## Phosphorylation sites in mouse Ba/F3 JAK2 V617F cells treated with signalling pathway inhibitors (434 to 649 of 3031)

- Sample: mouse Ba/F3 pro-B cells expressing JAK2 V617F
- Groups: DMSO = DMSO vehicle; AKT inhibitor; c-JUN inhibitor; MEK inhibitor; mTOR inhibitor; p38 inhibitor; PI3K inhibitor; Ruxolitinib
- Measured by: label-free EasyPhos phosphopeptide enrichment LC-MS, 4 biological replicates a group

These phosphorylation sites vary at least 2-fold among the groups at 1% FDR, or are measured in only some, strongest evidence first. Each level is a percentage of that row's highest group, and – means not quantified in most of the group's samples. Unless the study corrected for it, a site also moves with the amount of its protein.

Gene name	Site	Accession	Protein	DMSO	AKT inhibitor	c-JUN inhibitor	MEK inhibitor	mTOR inhibitor	p38 inhibitor	PI3K inhibitor	Ruxolitinib
Gtse1	T465	Q8R080	G2 and S phase-expressed protein 1	50	73	27	58	83	63	100	66
Plekhg3	S1136	Q4VAC9	Pleckstrin homology domain-containing family G member 3	54	47	31	24	100	93	40	–
Traf7	S12	Q922B6	E3 ubiquitin-protein ligase TRAF7	64	66	10	59	17	59	100	75
Xrn1	S1328	P97789	5'-3' exoribonuclease 1	85	63	36	100	48	83	65	76
Ncor2	S1819	Q9WU42	Nuclear receptor corepressor 2	66	15	27	–	9	48	100	63
Tp53bp1	S1213	P70399	TP53-binding protein 1	93	77	64	20	100	72	–	–
Gtf3c2	S163	Q8BL74	General transcription factor 3C polypeptide 2	27	34	100	53	44	46	36	23
Ube4b	S105	Q9ES00	Ubiquitin conjugation factor E4 B	38	62	100	34	62	22	67	53
Csnk1d	S382	Q9DC28	Casein kinase I isoform delta	71	68	22	100	35	39	98	70
Rps6kc1	S655	Q8BLK9	Ribosomal protein S6 kinase delta-1	–	19	21	100	–	16	–	20
Matr3	S619	Q8K310	Matrin-3	100	18	26	83	22	47	14	70
Cog3	S525	Q8CI04	Conserved oligomeric Golgi complex subunit 3	61	92	81	83	78	83	28	100
Srrm2	S222	Q8BTI8	Serine/arginine repetitive matrix protein 2	35	19	–	100	–	62	10	28
Yeats2	S464	Q3TUF7	YEATS domain-containing protein 2	27	73	63	79	35	48	100	19
Myef2	S16	Q8C854	Myelin expression factor 2	58	84	100	98	35	66	93	61
Bcl2l11	S55 and/or S65	O54918	Bcl-2-like protein 11	–	97	54	24	100	86	54	–
Srrm1	S725	Q52KI8	Serine/arginine repetitive matrix protein 1	59	40	28	100	29	58	15	43
Ccnl1	S341	Q52KE7	Cyclin-L1	71	30	100	22	84	31	73	87
Dock10	S1295	Q8BZN6	Dedicator of cytokinesis protein 10	82	95	44	87	100	84	77	97
Map7d1	S370	A2AJI0	MAP7 domain-containing protein 1	21	54	–	100	45	19	32	27
Sh3rf1	T747	Q69ZI1	E3 ubiquitin-protein ligase SH3RF1	100	64	48	23	55	61	44	64
Traf1	S60	P39428	TNF receptor-associated factor 1	29	100	52	32	89	47	45	23
Kif21b	S1168	Q9QXL1	Kinesin-like protein KIF21B	84	45	27	57	26	54	37	100
Hdgfl2	S669	Q3UMU9	Hepatoma-derived growth factor-related protein 2	49	50	83	56	32	37	100	68
Amotl1	S804	Q9D4H4	Angiomotin-like protein 1	45	100	56	76	96	81	79	13
Ccdc6	S237	D3YZP9	Coiled-coil domain-containing protein 6	75	86	59	41	100	74	73	44
Atm	S1897	Q62388	Serine-protein kinase ATM	60	76	100	30	88	61	68	–
Ythdc2	S1238	B2RR83	3'-5' RNA helicase YTHDC2	100	65	23	75	82	83	89	73
Ksr1	S320	Q61097	Kinase suppressor of Ras 1	100	41	53	26	41	62	44	50
Prkcd	S662	P28867	Protein kinase C	69	50	49	73	32	85	22	100
Dsn1	S75	Q9CYC5	Kinetochore-associated protein DSN1 homolog	42	100	17	39	91	51	49	61
Srrm2	S1397	Q8BTI8	Serine/arginine repetitive matrix protein 2	80	74	55	71	57	82	100	14
Anapc1	S333	P53995	Anaphase-promoting complex subunit 1	55	48	40	100	24	53	59	36
Sh3kbp1	S274	Q8R550	SH3 domain-containing kinase-binding protein 1	83	86	–	98	–	100	25	46
Hnrnpab	S260	Q99020	Heterogeneous nuclear ribonucleoprotein A/B	48	100	–	59	–	68	–	15
Enah	T721	Q03173	Protein enabled homolog	100	29	36	89	40	80	51	29
Pcnx3	S139	Q8VI59	Pecanex-like protein 3	100	52	46	71	52	61	24	77
Lsg1	S268	Q3UM18	Large subunit GTPase 1 homolog	19	13	24	–	13	14	25	100
Rybp	S127	Q8CCI5	RING1 and YY1-binding protein	100	71	23	51	70	20	60	74
Tmem245	S12	B1AZA5	Transmembrane protein 245	95	90	–	87	7	96	100	91
Rgs14	S218	P97492	Regulator of G-protein signaling 14	82	80	87	31	95	100	76	96
Aff1	S191	O88573	AF4/FMR2 family member 1	23	62	52	83	52	100	39	24
Chrac1	S122	Q9JKP8	Chromatin accessibility complex protein 1	49	62	100	67	78	64	69	38
Rictor	S1173 and/or S1176	Q6QI06	Rapamycin-insensitive companion of mTOR	59	60	32	93	96	100	–	–
Rbmx2	S144	Q8R0F5	RNA-binding motif protein, X-linked 2	50	84	65	42	63	15	100	74
Rad54l2	S1168 and/or S1171	Q99NG0	Helicase ARIP4	100	40	35	46	38	46	24	37
Prcc	S267	Q9EQC8	Papillary Renal Cell carcinoma (Translocation-associated)	85	85	100	22	12	89	59	85
Srrm2	S882	Q8BTI8	Serine/arginine repetitive matrix protein 2	32	–	–	65	–	58	100	62
Vps13c	S871 and/or S873	Q8BX70	Intermembrane lipid transfer protein VPS13C	100	42	40	57	46	53	23	77
Vcf1	S62	A2A6P4	VCP nuclear cofactor family member 1	77	96	49	100	91	91	62	–
Tmem94	S517	Q7TSH8	Transmembrane protein 94	63	80	64	76	100	54	53	34
Clip1	S194	Q922J3	CAP-Gly domain-containing linker protein 1	98	61	27	87	79	42	100	93
Nfatc2	S759 and/or S761	Q60591	Nuclear factor of activated T-cells, cytoplasmic 2	100	29	22	23	23	25	19	36
Prkar1a	S77	Q9DBC7	cAMP-dependent protein kinase type I-alpha regulatory subunit	50	100	60	45	75	37	84	66
Ndrg1	S333	Q62433	Protein NDRG1	100	73	23	51	46	46	31	52
Tomm20	S135 and/or S138	Q9DCC8	Mitochondrial import receptor subunit TOM20 homolog	51	55	21	41	30	54	100	55
Ncbp3	S25	Q8BZR9	Nuclear cap-binding protein subunit 3	60	60	100	35	79	38	57	28
Pdcd4	S457	Q61823	Programmed cell death protein 4	98	73	33	100	55	90	–	37
Srsf2	S212	Q62093	Serine/arginine-rich splicing factor 2	31	29	37	26	31	31	100	58
Brca1	S1422	P48754	Breast cancer type 1 susceptibility protein homolog	100	74	82	85	31	89	74	99
Prpf31	S307	Q8CCF0	U4/U6 small nuclear ribonucleoprotein Prp31	15	29	91	–	100	32	23	–
Hnrnpc	S241	Q9Z204	Heterogeneous nuclear ribonucleoproteins C1/C2	58	51	100	98	76	70	32	14
Cherp	S824	Q8CGZ0	Calcium homeostasis endoplasmic reticulum protein	65	100	30	93	78	15	100	20
Prkcd	T505	P28867	Protein kinase C	42	73	49	24	66	70	52	100
Tmf1	S334	B9EKI3	TATA element modulatory factor	63	64	35	67	88	36	72	100
Vapa	S153	Q9WV55	Vesicle-associated membrane protein-associated protein A	64	49	56	55	52	61	35	100
Niban1	S581	Q3UW53	Protein Niban 1	86	–	–	25	65	91	–	100
Rcsd1	T256	Q3UZA1	CapZ-interacting protein	43	75	41	40	70	81	100	31
Rps6ka4	S343	Q9Z2B9	Ribosomal protein S6 kinase alpha-4	53	70	100	37	62	35	63	50
Tbc1d10b	S650	Q8BHL3	TBC1 domain family member 10B	71	56	49	77	66	100	34	72
Cstf3	S691	Q99LI7	Cleavage stimulation factor subunit 3	31	41	47	52	50	47	100	38
Tp53bp1	S1216	P70399	TP53-binding protein 1	93	77	70	20	100	–	–	–
Fsaf1	S51	Q8CIL4	40S small subunit processome assembly factor 1	60	72	18	–	91	100	–	–
Arhgap25	S396	Q8BYW1	Rho GTPase-activating protein 25	76	36	31	100	41	71	26	41
Stim2	S680	P83093	Stromal interaction molecule 2	62	7	28	–	39	–	27	100
Snip1	S18	Q8BIZ6	Smad nuclear-interacting protein 1	77	85	65	30	52	100	51	83
Aebp2	S18	Q9Z248	Zinc finger protein AEBP2	81	45	86	9	77	70	77	100
Gramd1a	S269	Q8VEF1	Protein Aster-A	13	35	100	51	9	42	66	29
Ube4b	T27	Q9ES00	Ubiquitin conjugation factor E4 B	41	97	27	57	75	50	100	54
Mki67	S2545	E9PVX6	Proliferation marker protein Ki-67	51	66	28	54	57	55	100	58
Rragc	S2	Q99K70	Ras-related GTP-binding protein C	100	45	30	100	–	81	–	31
Git1	S605	Q68FF6	ARF GTPase-activating protein GIT1	66	78	–	60	88	100	30	39
Nckap5l	S489	Q6GQX2	Nck-associated protein 5-like	94	68	20	80	100	38	84	60
Sipa1	S53	P46062	Signal-induced proliferation-associated protein 1	50	40	83	15	57	32	100	78
Top2a	S1422	Q01320	DNA topoisomerase 2-alpha	46	37	25	–	–	–	51	100
Usp10	S208	P52479	Ubiquitin carboxyl-terminal hydrolase 10	86	49	46	39	87	100	54	50
Araf	S580	P04627	Serine/threonine-protein kinase A-Raf	39	39	100	56	62	65	42	21
Ybx1	S2	P62960	Y-box-binding protein 1	81	86	86	100	88	71	35	79
Dcp1a	S372	Q91YD3	mRNA-decapping enzyme 1A	71	73	70	36	96	100	49	59
Dnmt1	S285	P13864	DNA (cytosine-5)-methyltransferase 1	74	75	39	100	54	80	64	29
Ddx27	S133	Q921N6	Probable ATP-dependent RNA helicase DDX27	32	38	51	52	29	42	100	48
Braf	S348	P28028	Serine/threonine-protein kinase B-raf	87	63	59	52	34	79	62	100
Baz1b	S1338	Q9Z277	Tyrosine-protein kinase BAZ1B	100	38	49	50	33	48	56	48
Cracd	T1033	Q5PR69	Capping protein-inhibiting regulator of actin dynamics	100	72	41	54	81	93	88	63
Pacs1	S526	Q8K212	Phosphofurin acidic cluster sorting protein 1	54	–	46	49	44	15	100	81
Gigyf2	S26	Q6Y7W8	GRB10-interacting GYF protein 2	71	48	25	32	73	100	38	20
Brca1	S815	P48754	Breast cancer type 1 susceptibility protein homolog	15	100	84	31	26	30	–	48
Huwe1	S2595	Q7TMY8	E3 ubiquitin-protein ligase HUWE1	42	36	48	8	37	49	22	100
Bclaf1	T305	Q8K019	Bcl-2-associated transcription factor 1	90	50	75	6	52	33	80	100
Sash3	S320	Q8K352	SAM and SH3 domain-containing protein 3	90	42	38	100	42	59	33	79
Wdr62	S1143	Q3U3T8	WD repeat-containing protein 62	46	85	25	39	49	81	100	62
Rpa1	T189	Q8VEE4	Replication protein A 70 kDa DNA-binding subunit	40	100	33	23	21	21	22	66
U2surp	S934	Q6NV83	U2 snRNP-associated SURP motif-containing protein	64	100	13	94	18	57	22	44
Psma1	S247	Q9R1P4	Proteasome subunit alpha type-1	88	99	92	100	40	92	44	95
Cmtr1	S30	Q9DBC3	Cap-specific mRNA (nucleoside-2'-O-)-methyltransferase 1	67	100	75	27	85	35	44	43
Zyx	S272	Q62523	Zyxin	100	61	29	71	55	71	83	54
Atrx	S586	Q61687	Transcriptional regulator ATRX	50	70	95	55	100	43	91	54
Pphln1	S219	Q8K2H1	Periphilin-1	82	61	12	100	6	77	69	61
Trim28	S501	Q62318	Transcription intermediary factor 1-beta	34	51	100	69	86	62	58	29
Bclaf1	S183	Q8K019	Bcl-2-associated transcription factor 1	36	100	25	–	26	44	27	90
Sap30l	S92 and/or S98	Q5SQF8	Histone deacetylase complex subunit SAP30L	100	–	35	93	38	55	24	64
Ripor2	S582	Q80U16	Rho family-interacting cell polarization regulator 2	–	36	79	30	21	12	100	31
Spen	S2132	Q62504	Msx2-interacting protein	17	20	100	17	–	–	–	–
Ppig	S411	A2AR02	Peptidyl-prolyl cis-trans isomerase G	41	57	17	100	97	74	–	79
Gab2	S211	Q9Z1S8	GRB2-associated-binding protein 2	93	59	38	100	47	64	51	54
FAM120A	S382	Q6A0A9	Constitutive coactivator of PPAR-gamma-like protein 1	35	89	46	79	94	100	92	24
Rsrc2	S159	A2RTL5	Arginine/serine-rich coiled-coil protein 2	42	60	43	76	68	70	100	82
Nelfe	S115	P19426	Negative elongation factor E	46	47	100	21	76	–	53	46
Mtfr1l	S100	Q9CWE0	Mitochondrial fission regulator 1-like	50	45	100	47	63	49	49	40
Ubap2l	S487	Q80X50	Ubiquitin-associated protein 2-like	60	16	11	36	100	16	9	79
Prkce	S346 and/or S350	P16054	Protein kinase C epsilon type	58	100	78	33	81	45	83	74
Ube2o	S510	Q6ZPJ3	(E3-independent) E2 ubiquitin-conjugating enzyme UBE2O	15	83	6	87	71	45	69	100
C2cd5	S659	Q7TPS5	C2 domain-containing protein 5	70	98	82	33	75	46	100	95
Clspn	S698	Q80YR7	Claspin	57	44	16	43	42	41	42	100
Chd1	S1355 and/or S1356	P40201	Chromodomain-helicase-DNA-binding protein 1	25	70	35	18	29	40	100	34
Top2b	S1444	Q64511	DNA topoisomerase 2-beta	57	21	77	47	40	17	40	100
Trerf1	T773	Q8BXJ2	Transcriptional-regulating factor 1	37	40	100	–	40	–	79	53
Pfkp	S10	Q9WUA3	ATP-dependent 6-phosphofructokinase, platelet type	–	55	38	28	37	17	33	100
Brca1	S710	P48754	Breast cancer type 1 susceptibility protein homolog	78	88	55	89	36	65	63	100
Slc9a1	S609	Q61165	Sodium/hydrogen exchanger 1	38	45	29	42	45	44	58	100
Pnpla7	S379	A2AJ88	Patatin-like phospholipase domain-containing protein 7	28	63	100	23	73	–	–	–
Pcm1	S1434	Q9R0L6	Pericentriolar material 1 protein	16	35	38	100	39	25	65	10
Kat7	S52	Q5SVQ0	Histone acetyltransferase KAT7	70	81	100	22	55	47	88	51
Srrm2	S2535	Q8BTI8	Serine/arginine repetitive matrix protein 2	89	40	58	100	52	77	75	73
Thrap3	S264	Q569Z6	Thyroid hormone receptor-associated protein 3	74	63	42	53	45	83	87	100
Gab2	S143	Q9Z1S8	GRB2-associated-binding protein 2	100	97	27	54	79	97	24	28
Dnajc5	S10	P60904	DnaJ homolog subfamily C member 5	79	36	95	100	78	80	31	96
Baz1a	S1416	O88379	Bromodomain adjacent to zinc finger domain protein 1A	53	16	97	41	100	37	–	25
Stard3nl	S218	Q9DCI3	STARD3 N-terminal-like protein	7	78	80	100	78	12	28	13
Plekhg3	S1141	Q4VAC9	Pleckstrin homology domain-containing family G member 3	17	15	10	8	32	33	100	–
Gata2	S182	O09100	Endothelial transcription factor GATA-2	22	37	71	100	51	70	61	54
Pcm1	S1498	Q9R0L6	Pericentriolar material 1 protein	100	13	–	18	–	–	–	39
Mcm4	T7	P49717	DNA replication licensing factor MCM4	36	43	26	33	34	34	100	39
Mki67	S1000	E9PVX6	Proliferation marker protein Ki-67	84	87	33	96	100	76	76	63
Pcm1	S378	Q9R0L6	Pericentriolar material 1 protein	64	80	28	77	81	60	100	34
Rpa1	S186	Q8VEE4	Replication protein A 70 kDa DNA-binding subunit	41	90	31	30	15	30	30	100
Eif3b	S84	Q8JZQ9	Eukaryotic translation initiation factor 3 subunit B	46	77	28	68	24	74	100	80
Ahctf1	S1138	Q8CJF7	Protein ELYS	63	30	35	100	31	55	29	89
Rad51ap1	S149	Q8C551	RAD51-associated protein 1	54	51	37	64	49	44	100	43
Slc45a4	S408	Q0P5V9	Solute carrier family 45 member 4	79	16	12	100	17	78	–	99
Senp3	S226	Q9EP97	Sentrin-specific protease 3	76	94	93	–	100	99	30	87
Srrm2	S2042	Q8BTI8	Serine/arginine repetitive matrix protein 2	55	87	99	63	90	61	7	100
Riok3	S512	Q9DBU3	Serine/threonine-protein kinase RIO3	95	25	–	78	–	83	16	100
Chd3	S1657	B1AR17	Chromodomain helicase DNA binding protein 3	–	100	27	69	79	16	47	99
Orc1	S377	Q9Z1N2	Origin recognition complex subunit 1	44	69	18	59	69	60	25	100
Rsrc2	S157	A2RTL5	Arginine/serine-rich coiled-coil protein 2	42	60	43	74	68	70	100	82
Shkbp1	S644	Q6P7W2	SH3KBP1-binding protein 1	84	37	31	60	48	100	98	41
Kmt2c	S4292 and/or S4296	Q8BRH4	Histone-lysine N-methyltransferase 2C	72	56	58	100	71	67	29	53
Pdxdc1	S721	Q99K01	Pyridoxal-dependent decarboxylase domain-containing protein 1	65	95	38	100	98	48	73	67
Dnttip2	S544	Q8R2M2	Deoxynucleotidyltransferase terminal-interacting protein 2	36	46	58	40	54	42	100	62
Ercc6l	S1021	Q8BHK9	DNA excision repair protein ERCC-6-like	41	55	100	59	66	62	48	38
Sin3a	T284	Q60520	Paired amphipathic helix protein Sin3a	47	41	100	–	36	–	31	–
Pcm1	S380	Q9R0L6	Pericentriolar material 1 protein	–	68	21	61	–	–	100	31
Mier1	S368	Q5UAK0	Mesoderm induction early response protein 1	46	75	87	58	65	37	100	68
Bcas3	S480	Q8CCN5	BCAS3 microtubule associated cell migration factor	71	26	27	100	41	25	23	55
Srrm1	S528	Q52KI8	Serine/arginine repetitive matrix protein 1	82	52	31	61	27	71	21	100
Tjp2	S263	Q9Z0U1	Tight junction protein 2	29	68	25	49	29	48	100	31
Rabep1	S416	O35551	Rab GTPase-binding effector protein 1	49	54	39	40	42	27	100	57
Cherp	T828	Q8CGZ0	Calcium homeostasis endoplasmic reticulum protein	52	98	30	93	77	15	100	20
Srrm2	S1576	Q8BTI8	Serine/arginine repetitive matrix protein 2	83	21	12	48	18	44	8	100
Ctnnd1	S346	P30999	Catenin delta-1	100	17	20	27	26	21	18	–
H2ax	S137	P27661	Histone H2AX	54	100	45	60	36	52	33	79
Mon2	S1213	Q80TL7	Protein MON2 homolog	54	46	100	38	43	28	87	47
Asap1	S858	Q9QWY8	Arf-GAP with SH3 domain, ANK repeat and PH domain-containing protein 1	98	100	69	41	100	97	83	87
Cep170	S922	Q6A065	Centrosomal protein of 170 kDa	23	57	77	100	41	47	17	42
Mmtag2	S232	Q99LX5	Multiple myeloma tumor-associated protein 2 homolog	55	28	100	45	71	33	32	29
Rpap1	S266	Q80TE0	RNA polymerase II-associated protein 1	30	20	36	–	30	–	100	57
Mylk	S1801	Q6PDN3	Myosin light chain kinase, smooth muscle	49	100	100	34	72	48	85	57
Gga3	S559	Q8BMI3	ADP-ribosylation factor-binding protein GGA3	89	52	–	20	94	100	41	–
Zfr	S1054	O88532	Zinc finger RNA-binding protein	40	50	100	43	73	36	47	49
Hcfc1	S666	Q61191	Host cell factor 1	35	68	100	53	64	50	60	53
Taf12	S51	Q8VE65	Transcription initiation factor TFIID subunit 12	71	67	100	66	83	59	40	63
Znf106	S1381	O88466	Zinc finger protein 106	64	62	100	64	87	80	76	33
Skap2	S5	Q3UND0	Src kinase-associated phosphoprotein 2	60	81	48	41	100	54	57	43
Spn	S394	P15702	Leukosialin	100	75	63	58	40	64	37	66
Aff1	S183	O88573	AF4/FMR2 family member 1	20	58	52	49	47	100	44	22
Wrnip1	S75	Q91XU0	ATPase WRNIP1	100	25	29	96	22	19	14	21
Pank1	S165	Q8K4K6	Pantothenate kinase 1	69	89	–	61	25	100	66	70
Rps6ka4	S347	Q9Z2B9	Ribosomal protein S6 kinase alpha-4	56	69	100	37	63	35	60	51
Sos1	S1120	Q62245	Son of sevenless homolog 1	77	100	40	58	95	49	60	85
Yeats2	S472	Q3TUF7	YEATS domain-containing protein 2	29	97	62	87	25	53	100	23
Elf1	S333	Q60775	ETS-related transcription factor Elf-1	17	53	–	17	–	22	100	45
Chd2	S1800 and/or S1806	E9PZM4	Chromodomain-helicase-DNA-binding protein 2	100	76	31	89	65	86	–	57
Rfx7	T448	F8VPJ6	DNA-binding protein RFX7	–	12	–	60	–	100	75	85
Dock10	T1406	Q8BZN6	Dedicator of cytokinesis protein 10	100	57	70	70	67	64	25	63
Zfp36l2	S438	P23949	mRNA decay activator protein ZFP36L2	38	78	100	42	52	23	46	91
Atrx	S92	Q61687	Transcriptional regulator ATRX	52	34	100	55	73	42	42	37
Srrm2	S1572	Q8BTI8	Serine/arginine repetitive matrix protein 2	58	19	15	12	14	19	8	100
Khsrp	S130 and/or S133	Q3U0V1	Far upstream element-binding protein 2	–	84	21	63	71	–	–	100
Bmp2k	S676	Q91Z96	BMP-2-inducible protein kinase	80	37	38	100	41	48	32	72
Lzts2	S102	Q91YU6	Leucine zipper putative tumor suppressor 2	31	49	44	31	24	25	20	100
Pitpnc1	S270	Q8K4R4	Cytoplasmic phosphatidylinositol transfer protein 1	45	75	80	–	100	23	91	–
Serbp1	S329	Q9CY58	SERPINE1 mRNA-binding protein 1	71	100	46	–	52	30	81	99
Pom121	T604	Q8K3Z9	Nuclear envelope pore membrane protein POM 121	–	39	100	–	47	–	53	58
Pip5k1c	S554	O70161	Phosphatidylinositol 4-phosphate 5-kinase type-1 gamma	100	63	29	99	62	77	–	71
Ddx46	S804	Q569Z5	Probable ATP-dependent RNA helicase DDX46	83	50	37	100	54	63	30	76
Q922M7	S189	Q922M7	Ashwin	63	92	100	48	87	62	88	66
Slc19a1	S472 and/or S477	P41438	Reduced folate transporter	29	–	41	32	38	37	100	–
Hnrnpk	S116	P61979	Heterogeneous nuclear ribonucleoprotein K	77	62	27	65	74	100	28	90
Crtc3	S62	Q91X84	CREB-regulated transcription coactivator 3	100	52	52	43	62	65	44	34
Kif18b	S499	Q6PFD6	Kinesin-like protein KIF18B	35	34	19	44	22	35	100	30
Gtse1	S726	Q8R080	G2 and S phase-expressed protein 1	78	100	30	24	45	21	47	39
Rbm28	S97	Q8CGC6	RNA-binding protein 28	100	14	11	46	11	27	–	24
Htatsf1	S533	Q8BGC0	17S U2 SnRNP complex component HTATSF1	35	68	100	54	78	59	98	58
Vmp1	S23	Q99KU0	Vacuole membrane protein 1	–	100	–	–	–	15	–	11
Arid4a	S935	F8VPQ2	AT-rich interactive domain-containing protein 4A	19	44	55	34	40	43	100	88